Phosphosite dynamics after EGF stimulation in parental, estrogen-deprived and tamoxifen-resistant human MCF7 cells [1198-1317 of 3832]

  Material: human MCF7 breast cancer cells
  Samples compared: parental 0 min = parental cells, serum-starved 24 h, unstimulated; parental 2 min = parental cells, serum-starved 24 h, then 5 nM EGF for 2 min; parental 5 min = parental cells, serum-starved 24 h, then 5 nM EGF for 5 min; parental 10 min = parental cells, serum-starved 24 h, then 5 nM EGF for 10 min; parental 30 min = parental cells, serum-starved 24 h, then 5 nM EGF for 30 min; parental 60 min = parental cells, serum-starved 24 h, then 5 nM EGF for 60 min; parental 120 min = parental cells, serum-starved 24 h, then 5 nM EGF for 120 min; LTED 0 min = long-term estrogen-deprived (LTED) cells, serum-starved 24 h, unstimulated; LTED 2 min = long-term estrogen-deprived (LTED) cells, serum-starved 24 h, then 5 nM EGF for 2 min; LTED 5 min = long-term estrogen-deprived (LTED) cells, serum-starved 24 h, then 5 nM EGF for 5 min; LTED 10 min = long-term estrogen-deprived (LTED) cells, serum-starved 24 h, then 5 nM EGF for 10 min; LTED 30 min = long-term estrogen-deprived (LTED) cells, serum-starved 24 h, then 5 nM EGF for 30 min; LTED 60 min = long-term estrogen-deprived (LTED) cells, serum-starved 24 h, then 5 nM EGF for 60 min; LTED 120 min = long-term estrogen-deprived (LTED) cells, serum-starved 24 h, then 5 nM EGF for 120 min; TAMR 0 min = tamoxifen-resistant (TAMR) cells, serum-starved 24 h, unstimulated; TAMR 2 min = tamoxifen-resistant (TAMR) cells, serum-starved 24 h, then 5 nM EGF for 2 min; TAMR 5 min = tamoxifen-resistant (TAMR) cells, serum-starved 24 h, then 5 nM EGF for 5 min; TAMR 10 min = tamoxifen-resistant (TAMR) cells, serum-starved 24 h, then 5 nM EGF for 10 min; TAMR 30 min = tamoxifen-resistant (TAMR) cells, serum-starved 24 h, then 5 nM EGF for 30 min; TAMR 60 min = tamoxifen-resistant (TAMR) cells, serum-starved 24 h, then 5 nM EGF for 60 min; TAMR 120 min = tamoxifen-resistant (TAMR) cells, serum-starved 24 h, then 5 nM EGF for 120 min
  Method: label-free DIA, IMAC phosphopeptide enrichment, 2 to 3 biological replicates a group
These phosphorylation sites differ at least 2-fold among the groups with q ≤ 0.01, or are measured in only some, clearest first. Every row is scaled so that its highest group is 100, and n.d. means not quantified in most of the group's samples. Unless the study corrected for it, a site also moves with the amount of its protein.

gene	site	accession	parental 0 min	parental 2 min	parental 5 min	parental 10 min	parental 30 min	parental 60 min	parental 120 min	LTED 0 min	LTED 2 min	LTED 5 min	LTED 10 min	LTED 30 min	LTED 60 min	LTED 120 min	TAMR 0 min	TAMR 2 min	TAMR 5 min	TAMR 10 min	TAMR 30 min	TAMR 60 min	TAMR 120 min
AFF4	S694	Q9UHB7	64	67	60	63	66	60	61	38	37	39	31	45	41	37	95	87	89	94	100	97	97
CLTA	S236	P09496	34	29	n.d.	32	32	33	27	76	72	56	75	66	70	85	97	93	83	78	89	100	95
ASAP1	S1027	Q9ULH1	19	17	19	18	27	24	20	71	79	76	85	100	94	91	31	27	25	39	46	35	35
FGF13	S208	Q92913	n.d.	n.d.	n.d.	n.d.	n.d.	n.d.	n.d.	66	85	51	71	72	67	100	22	17	21	21	20	18	24
VAMP3	S44	Q15836	n.d.	16	37	51	32	25	n.d.	23	22	32	42	63	56	32	10	42	69	100	90	66	35
SH3BP4	S296	Q9P0V3	25	34	29	24	29	34	33	83	80	68	97	79	100	90	34	24	20	34	40	41	61
MLPH	S266	Q9BV36	100	89	78	85	82	77	84	70	61	65	37	68	60	32	14	17	38	31	38	34	48
TBCE	S408	Q15813	32	37	29	28	30	26	33	75	70	77	77	93	100	98	56	73	74	59	71	74	61
CDK18	S89	Q07002	69	75	67	49	68	71	85	30	31	31	30	24	26	28	93	72	93	84	88	86	100
MDH1	S333	P40925	19	n.d.	n.d.	23	22	17	24	n.d.	n.d.	15	n.d.	16	20	16	94	58	54	70	57	100	74
LRFN4	S626	Q6PJG9	100	74	62	51	97	100	86	22	20	17	23	24	30	28	19	12	17	12	14	17	16
AHCTF1	S1232	Q8WYP5	9	13	25	50	22	14	9	15	17	42	81	47	36	24	21	50	100	84	68	37	20
SYTL4	S289	Q96C24	78	75	64	49	60	70	100	55	47	56	36	57	50	47	15	15	11	17	n.d.	16	19
LIMA1	S362	Q9UHB6	26	31	22	20	25	21	23	100	89	85	92	93	80	85	99	50	65	70	69	78	74
IRS1	T446	P35568	80	89	48	93	100	44	76	n.d.	n.d.	n.d.	n.d.	17	12	n.d.	n.d.	n.d.	n.d.	6	n.d.	11	8
PRKD2	S710	Q9BZL6	68	28	32	62	56	49	66	36	18	14	5	13	17	14	47	100	69	44	18	21	22
TRAPPC10	S711	P48553	83	80	71	61	75	82	76	n.d.	28	26	26	26	31	36	81	51	33	55	70	100	85
TIAL1	S105	Q01085	28	31	45	39	41	50	26	n.d.	20	24	25	23	n.d.	24	98	98	77	100	99	96	88
SIPA1L1	S1255	O43166	29	100	32	30	92	33	80	77	40	79	68	78	77	91	13	7	8	7	7	13	19
PLCB3	S537	Q01970	7	11	10	6	8	3	n.d.	n.d.	n.d.	n.d.	n.d.	n.d.	n.d.	n.d.	9	100	91	17	21	n.d.	n.d.
PLEKHS1	S185	Q5SXH7	n.d.	n.d.	n.d.	n.d.	n.d.	n.d.	n.d.	n.d.	6	14	66	53	42	27	n.d.	18	35	100	73	51	28
BRSK2	S367	Q8IWQ3	27	31	22	28	28	34	31	77	71	49	47	50	59	56	100	30	20	43	70	83	85
CLUH	S664	O75153	12	11	10	n.d.	9	10	8	11	n.d.	n.d.	5	4	5	8	95	41	60	25	100	46	100
CARMIL1	S968	Q5VZK9	22	18	19	23	26	23	23	80	78	90	90	91	89	100	29	37	36	39	39	40	36
TNKS1BP1	S1158	Q9C0C2	95	83	70	97	100	97	95	53	42	29	29	42	39	51	83	38	27	51	59	59	60
OTUD5	S64	Q96G74	98	89	79	100	86	85	96	61	67	54	48	56	54	56	25	23	29	27	31	30	39
SNAP23	S20	O00161	30	17	28	35	41	43	39	n.d.	14	15	n.d.	n.d.	n.d.	n.d.	84	100	82	62	86	90	61
KHDRBS1	S20	Q07666	16	16	23	28	16	17	16	29	35	61	97	44	24	29	27	75	89	100	53	31	26
SZT2	S2737	Q5T011	95	79	87	84	86	70	100	29	n.d.	23	28	22	30	30	32	11	8	25	21	30	32
MTCL1	S776	Q9Y4B5	25	20	18	24	22	23	19	37	36	47	31	35	34	36	91	100	74	77	83	99	95
L1RE1	S27	Q9UN81	100	71	84	67	73	87	87	86	70	68	71	74	70	68	18	25	24	18	22	13	22
LRRC41	T327	Q15345	n.d.	n.d.	5	6	n.d.	n.d.	n.d.	n.d.	n.d.	16	39	2	n.d.	n.d.	n.d.	96	70	100	13	n.d.	n.d.
RPRD2	S1099	Q5VT52	43	37	42	67	64	37	49	22	20	29	70	70	47	29	35	57	69	83	100	79	36
ATG9A	S738 and/or S741	Q7Z3C6	n.d.	4	n.d.	n.d.	n.d.	n.d.	8	2	n.d.	n.d.	n.d.	n.d.	n.d.	n.d.	8	100	11	23	32	32	52
ANKRD26	S631	Q9UPS8	82	100	74	72	83	84	82	34	32	35	27	32	32	34	n.d.	13	n.d.	n.d.	n.d.	n.d.	23
PSMA5	S16	P28066	69	85	92	100	88	80	82	30	27	30	45	35	32	37	64	92	83	78	81	76	62
LEMD3	S144	Q9Y2U8	7	8	7	8	7	32	9	62	58	66	73	66	17	87	86	100	91	95	57	18	96
ARHGDIA	S34	P52565	16	14	12	14	15	21	20	20	16	15	19	18	23	20	34	100	76	26	24	29	28
TRIM47	S588	Q96LD4	n.d.	n.d.	8	25	12	6	3	n.d.	n.d.	n.d.	7	10	12	n.d.	8	19	53	62	100	88	52
MAST2	S209	Q6P0Q8	6	n.d.	37	100	51	20	11	18	22	59	49	84	55	36	n.d.	12	55	64	57	46	28
NOS1AP	S188	O75052	100	80	82	97	82	36	82	n.d.	n.d.	n.d.	n.d.	n.d.	7	n.d.	n.d.	n.d.	n.d.	n.d.	n.d.	n.d.	n.d.
CDC25C	S168	P30307	25	33	66	100	63	40	28	35	44	78	91	71	62	39	14	21	45	31	21	13	11
SIPA1L3	S1364	O60292	72	65	65	57	61	60	61	98	90	99	99	99	90	100	43	18	21	25	31	32	46
IRS1	S348	P35568	100	82	44	31	52	65	78	12	9	6	n.d.	7	6	7	16	5	n.d.	7	8	n.d.	n.d.
HYCC1	S453	Q9BYI3	100	85	76	86	77	91	83	35	24	29	21	28	30	24	17	n.d.	28	n.d.	n.d.	n.d.	n.d.
KMT2A	S2196	Q03164	n.d.	n.d.	<1	n.d.	n.d.	n.d.	n.d.	n.d.	n.d.	n.d.	n.d.	n.d.	n.d.	15	n.d.	66	100	86	54	1	n.d.
XPC	S61	Q01831	n.d.	n.d.	8	8	3	n.d.	n.d.	n.d.	17	21	38	35	48	n.d.	n.d.	42	100	68	47	20	9
DBF4	T345	Q9UBU7	35	40	25	25	31	41	36	97	79	76	71	78	75	100	40	14	20	30	20	23	19
AMPD2	S46	Q01433	86	74	62	52	60	74	62	25	18	18	15	16	18	20	36	100	48	21	10	13	14
SLC4A7	S150	Q9Y6M7	n.d.	n.d.	12	6	n.d.	n.d.	n.d.	29	28	42	54	38	40	33	24	78	100	70	45	31	29
AGAP3	S336	Q96P47	n.d.	n.d.	n.d.	n.d.	75	n.d.	n.d.	7	5	5	n.d.	6	n.d.	6	n.d.	99	100	55	57	n.d.	n.d.
FGD1	S48	P98174	67	80	65	63	88	96	100	37	43	38	43	37	43	50	27	8	n.d.	n.d.	18	19	n.d.
RBBP8	S327	Q99708	59	53	53	100	59	48	57	19	12	12	n.d.	17	12	13	12	n.d.	6	n.d.	n.d.	n.d.	9
PLCG1	S1263	P19174	84	93	81	100	94	80	78	74	72	59	72	70	68	81	41	30	18	29	30	33	34
VPS13C	S737	Q709C8	28	31	22	32	n.d.	26	29	21	22	15	24	25	28	22	67	81	84	96	86	100	71
FAM83H	S647	Q6ZRV2	100	95	88	83	76	87	90	49	57	44	52	42	43	53	14	8	12	14	8	16	15
LRRC8A	S217	Q8IWT6	6	2	4	2	n.d.	1	n.d.	14	23	18	n.d.	14	7	n.d.	28	99	100	36	28	29	13
TTC9	S105	Q92623	15	17	15	16	n.d.	16	14	94	100	100	95	93	78	89	60	51	58	69	60	70	68
OSBPL8	S68	Q9BZF1	54	54	56	65	47	57	62	96	90	93	90	100	79	88	39	34	49	44	41	31	30
MTFR1L	S238	Q9H019	53	60	55	47	47	49	55	25	n.d.	10	24	12	18	7	100	90	95	95	85	79	87
ARHGEF16	S208	Q5VV41	19	5	7	8	5	6	8	20	12	10	7	16	16	9	57	100	71	25	25	24	24
GAB1	T503	Q13480	91	45	84	79	88	74	100	82	70	84	73	73	73	70	45	14	12	21	18	14	21
NOP2	S786	P46087	85	71	64	62	53	64	59	n.d.	23	22	20	19	13	18	100	85	87	72	93	79	71
PI4K2A	S462	Q9BTU6	27	31	33	48	51	48	37	31	29	39	52	96	80	63	50	50	60	82	100	99	69
RSF1	S392	Q96T23	n.d.	n.d.	5	28	18	4	n.d.	n.d.	n.d.	n.d.	16	22	24	n.d.	n.d.	14	22	49	100	78	37
PLEC	S1047	Q15149	23	22	20	19	21	23	21	25	30	20	23	24	21	23	71	100	54	72	65	73	67
PITPNM3	S907	Q9BZ71	5	4	n.d.	n.d.	n.d.	4	7	5	n.d.	n.d.	n.d.	n.d.	n.d.	n.d.	40	100	83	37	28	18	28
SHANK2	S1380	Q9UPX8	21	n.d.	n.d.	9	8	13	4	100	58	61	39	52	91	77	24	20	41	9	n.d.	2	n.d.
RAD18	S99	Q9NS91	43	36	34	31	33	42	48	67	80	53	71	51	70	100	42	28	22	31	24	27	31
GBF1	S1785	Q92538	24	29	81	68	22	18	12	9	n.d.	28	34	15	11	8	23	39	98	100	51	30	21
JPH1	S469	Q9HDC5	8	n.d.	9	n.d.	n.d.	8	11	66	67	100	59	61	51	57	21	13	15	17	15	16	18
BAD	S91	Q92934	17	23	28	10	n.d.	21	21	100	92	75	56	64	66	92	27	17	43	26	17	26	18
ANKHD1	S1679	Q8IWZ3	100	95	88	97	94	94	97	69	51	60	57	61	64	72	39	19	19	30	33	41	43
TBX2	S379	Q13207	75	100	85	73	63	75	84	66	53	63	54	59	53	58	23	25	26	25	24	20	8
ABCC5	S505	O15440	12	20	9	17	16	15	10	94	48	57	98	96	83	92	77	100	92	63	61	80	61
RAB27A	S206	P51159	11	13	11	12	12	16	15	70	88	53	79	78	85	100	n.d.	n.d.	n.d.	11	n.d.	13	10
GLI3	S445	P10071	25	44	34	21	39	42	35	56	55	62	92	100	68	52	n.d.	4	14	16	18	14	18
DNMT3B	T383	Q9UBC3	8	19	n.d.	25	26	15	n.d.	26	30	37	67	99	70	38	25	63	60	77	100	44	32
SPG11	S1955	Q96JI7	61	46	54	56	54	58	46	100	86	83	88	85	91	81	20	23	38	18	16	16	19
PLIN3	S130	O60664	2	2	9	5	4	n.d.	n.d.	n.d.	n.d.	n.d.	n.d.	n.d.	n.d.	n.d.	3	38	100	12	10	4	4
PLEKHA6	S476	Q9Y2H5	24	27	32	36	100	29	28	10	12	17	22	19	15	13	n.d.	n.d.	9	n.d.	7	6	n.d.
KIF4A	S1038	O95239	8	11	21	13	13	12	21	100	95	80	93	82	86	79	29	39	35	29	27	13	17
BABAM1	S29	Q9NWV8	16	9	14	15	21	28	33	54	24	100	39	33	40	54	6	7	10	13	24	14	15
PPAN	S359	Q9NQ55	73	65	64	62	64	60	60	44	39	40	34	37	33	34	100	88	77	75	74	75	69
ARHGEF35	S450	A5YM69	8	7	34	100	34	9	7	11	17	45	46	36	27	11	n.d.	19	19	38	17	12	8
STAU2	S440	Q9NUL3	n.d.	n.d.	49	44	n.d.	12	10	27	58	81	100	60	58	n.d.	n.d.	24	62	38	25	18	n.d.
CEP170B	S1135	Q9Y4F5	39	44	37	37	40	37	36	98	92	100	79	100	85	92	37	39	35	32	39	38	39
ANK3	S847	Q12955	39	37	36	29	33	32	28	28	26	33	27	29	28	34	92	94	86	64	92	83	100
SH3GL1	S288	Q99961	n.d.	31	26	22	27	25	25	33	35	35	n.d.	38	32	36	88	100	98	66	78	91	86
NUP50	S221	Q9UKX7	n.d.	n.d.	29	52	n.d.	n.d.	4	n.d.	n.d.	28	53	13	6	n.d.	n.d.	63	81	100	56	20	10
DFFA	S28	O00273	7	13	14	9	12	11	8	6	n.d.	n.d.	17	n.d.	13	18	59	64	62	32	94	100	58
MORC3	S514	Q14149	n.d.	n.d.	n.d.	n.d.	n.d.	n.d.	n.d.	n.d.	n.d.	14	86	25	n.d.	n.d.	16	1	n.d.	73	98	100	64
MAP2K4	S80	P45985	4	12	44	65	39	8	n.d.	n.d.	26	58	80	57	44	27	19	49	81	100	62	49	25
PARP14	S33	Q460N5	100	92	83	87	91	86	79	28	n.d.	22	26	32	28	24	59	57	64	52	57	42	48
TNS1	S1596	Q9HBL0	7	n.d.	8	n.d.	7	5	n.d.	15	28	n.d.	n.d.	17	n.d.	36	65	56	85	69	100	88	82
TACC2	S2359	O95359	33	35	72	100	76	56	36	26	30	33	44	48	47	32	9	36	43	33	30	23	15
SHB	S388	Q15464	88	86	85	87	100	92	87	55	52	63	64	65	48	66	40	29	24	28	25	31	34
TANC2	Y1564	Q9HCD6	64	74	74	100	79	69	55	36	39	31	40	31	36	40	n.d.	11	19	13	15	n.d.	n.d.
ANAPC1	S377	Q9H1A4	95	97	82	89	92	98	100	85	75	74	79	81	69	64	42	37	35	35	39	34	31
BLTP1	S3653	Q2LD37	n.d.	4	23	43	n.d.	n.d.	n.d.	n.d.	84	100	92	94	16	12	n.d.	27	61	68	39	14	n.d.
GPSM1	S413	Q86YR5	9	12	20	19	n.d.	12	11	37	54	100	83	73	59	36	11	51	45	32	25	n.d.	n.d.
BRIP1	S206	Q9BX63	64	70	62	59	70	61	88	100	90	91	90	97	82	78	16	11	20	22	18	16	19
SOX13	S386	Q9UN79	94	99	90	100	87	90	93	88	81	78	72	71	70	79	24	15	24	n.d.	n.d.	n.d.	20
KIF15	S568	Q9NS87	73	62	57	45	42	68	65	52	68	76	67	94	72	100	n.d.	15	18	n.d.	n.d.	14	18
DPYSL2	T509	Q16555	34	30	29	21	22	24	25	90	100	84	71	57	58	69	20	12	14	18	14	14	17
TJP1	S912	Q07157	60	73	75	61	75	79	60	91	97	96	76	100	81	77	22	21	29	26	28	29	21
CAMSAP3	S368	Q9P1Y5	96	90	100	98	79	100	100	39	40	54	54	46	48	39	19	16	27	24	17	16	22
EEF2K	S72 and/or S74	O00418	55	80	82	100	62	65	82	64	53	76	88	84	80	62	23	15	10	34	36	37	38
FNBP1L	S501	Q5T0N5	95	96	76	74	100	85	90	61	43	37	37	41	41	49	13	2	3	3	11	n.d.	6
VAPB	S158	O95292	3	4	4	19	15	13	16	23	25	24	27	37	48	40	8	26	100	22	52	63	37
SERBP1	S234	Q8NC51	20	17	24	44	52	43	29	36	43	58	94	93	100	83	24	30	50	52	48	51	33
NAB2	S479	Q15742	57	64	89	100	45	45	46	26	23	35	28	20	15	20	13	18	24	22	12	9	19
CEP170B	S1199	Q9Y4F5	51	41	49	42	54	51	45	87	71	97	100	96	89	81	32	18	33	32	20	23	23
H2BC21	S37	Q16778	17	28	39	46	32	28	24	30	56	82	100	83	91	60	12	8	24	24	33	23	15
NFATC2	S236 and/or S243	Q13469	69	67	71	66	100	78	95	24	21	23	13	25	27	17	33	14	10	26	24	24	28
SYTL2	S335	Q9HCH5	n.d.	n.d.	n.d.	n.d.	n.d.	n.d.	n.d.	15	57	83	44	38	24	17	4	69	100	25	17	11	n.d.
ARHGEF18	S1291	Q6ZSZ5	98	100	93	85	98	95	92	76	77	68	67	63	65	80	45	14	17	31	37	40	43
ABL1	S683	P00519	84	81	55	76	85	88	100	70	59	41	45	49	54	66	58	30	12	29	44	58	80
EEA1	S52	Q15075	29	29	25	26	27	28	n.d.	n.d.	n.d.	n.d.	n.d.	n.d.	n.d.	n.d.	100	85	60	78	77	82	85
SHROOM2	S1036	Q13796	79	75	48	38	60	66	69	97	97	60	42	58	73	100	63	28	18	28	38	48	52